Serum anionic metabolites and bile acids after gut microbiota depletion and ozone exposure in mice (negative-ion LC-MS)

Mice drank water with or without a four-antibiotic cocktail (ampicillin, neomycin, metronidazole, vancomycin) for two weeks to deplete the gut microbiota. They then breathed air or 2 ppm ozone for three hours, and serum was taken 24 hours later. Many serum phenolic sulfates, indole derivatives and secondary bile acids come from bacterial metabolism in the gut, followed by modification in the host liver.

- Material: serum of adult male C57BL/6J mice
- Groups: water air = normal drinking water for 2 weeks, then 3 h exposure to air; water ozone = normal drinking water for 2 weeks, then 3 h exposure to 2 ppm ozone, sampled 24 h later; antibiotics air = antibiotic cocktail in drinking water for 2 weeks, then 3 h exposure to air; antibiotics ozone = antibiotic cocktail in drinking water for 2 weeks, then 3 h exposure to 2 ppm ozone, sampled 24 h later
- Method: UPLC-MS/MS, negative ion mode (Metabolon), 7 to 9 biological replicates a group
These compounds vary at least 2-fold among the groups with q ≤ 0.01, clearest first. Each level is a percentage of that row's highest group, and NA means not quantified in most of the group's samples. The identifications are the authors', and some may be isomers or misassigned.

| metabolite | water air | water ozone | antibiotics air | antibiotics ozone |
| --- | --- | --- | --- | --- |
| 4-Ethylphenyl sulfate | 100 | 98 | <1 | <1 |
| p-Cresol sulfate | 4 | 100 | <1 | 68 |
| Catechol sulfate | 100 | 19 | <1 | 7 |
| 4-Vinylphenol sulfate | 3 | 2 | 100 | 36 |
| Indoleacrylic acid | 100 | 16 | 4 | 12 |
| LPI 18:2 (tentative) | 77 | 18 | 100 | 24 |
| Tauromuricholic acid | 6 | 4 | 25 | 100 |
| beta-Muricholic acid | 42 | 14 | 4 | 100 |
| 4-Methylcatechol sulfate | 31 | 100 | 6 | 38 |
| Cholic acid | 100 | 15 | 4 | 21 |
| Deoxycholic acid | 97 | 100 | 6 | 22 |
| FA 11:1 | 25 | 38 | 100 | 53 |
| Tauroursodeoxycholic acid | 11 | 8 | 33 | 100 |
| Taurocholic acid | 9 | 8 | 32 | 100 |
| LPE 18:2 (tentative) | 100 | 33 | 93 | 35 |
| MG 20:4 | 25 | 43 | 100 | 41 |
| FA 20:0 | 98 | 40 | 100 | 35 |
| FA 22:1 | 99 | 43 | 100 | 29 |
| MG 18:3 | 77 | 34 | 100 | 31 |
| LPI 16:0 (tentative) | 100 | 29 | 95 | 55 |
| 2-Hydroxy-3-methylvaleric acid | 27 | 32 | 100 | 31 |
| Taurochenodeoxycholic acid | 16 | 17 | 100 | 86 |
| Indoxyl sulfate | 100 | 47 | 40 | 33 |
| O-Methylcatechol sulfate | 100 | 15 | 48 | 34 |
| Thyroxine | 49 | 29 | 100 | 37 |
| Daidzein sulfate | 27 | 24 | 100 | 41 |
| MG 16:0 | 47 | 33 | 100 | 36 |
| MG 18:1 | 87 | 40 | 100 | 39 |
| Oleoyl ethanolamide | 33 | 77 | 100 | 63 |
| Stearidonic acid | 62 | 47 | 100 | 32 |
| Genistein | 39 | 27 | 100 | 33 |
| FA 22:2 | 100 | 45 | 90 | 40 |
| LPE 18:1 | 100 | 44 | 98 | 59 |
| MG 18:2 | 46 | 40 | 100 | 36 |
| 3-(4-Hydroxyphenyl)propionic acid | 100 | 32 | 65 | 27 |
| 2-Hydroxyisovaleric acid | 37 | 46 | 100 | 41 |
| 2-Aminophenol sulfate | 100 | 23 | 37 | 45 |
| LPE 20:4 (tentative) | 99 | 45 | 100 | 42 |
| MG 22:6 (tentative) | 37 | 51 | 100 | 45 |
| LPA 20:4 | 61 | 43 | 100 | 33 |
| 1-Methylhistidine | 52 | 100 | 33 | 77 |
| 7alpha-Hydroxy-3-oxo-4-cholestenoic acid | 44 | 100 | 84 | 80 |
| Butyrylglycine | 100 | 87 | 41 | 47 |
| Hexanoylglycine | 31 | 100 | 36 | 47 |
| 4-Allylphenol sulfate | 39 | 82 | 100 | 85 |
| Heptanoylglycine | 65 | 100 | 35 | 58 |
| S-Adenosylhomocysteine | 37 | 100 | 45 | 36 |
| Propionylglycine | 100 | 67 | 48 | 54 |
| 3-Hydroxydecanoic acid | 60 | 100 | 82 | 37 |
| FA 14:1 | 41 | 100 | 92 | 55 |
| N-Octanoylglycine | 41 | 100 | 53 | 47 |
| 3-Hydroxyoctanoic acid | 65 | 98 | 100 | 46 |
| Isovalerylglycine | 100 | 77 | 59 | 45 |

Microbe-derived 4-ethylphenyl sulfate, catechol sulfate, indoleacrylic acid and deoxycholic acid are not detected or sharply reduced in antibiotic-treated mice. Taurine-conjugated bile acids such as tauromuricholic and taurocholic acid are highest in the antibiotic groups, consistent with loss of bacterial deconjugation. The soy isoflavones daidzein sulfate and genistein peak in antibiotic-treated mice breathing air, which fits the loss of bacteria that normally degrade them; p-cresol sulfate varies unevenly between groups and is best read with caution.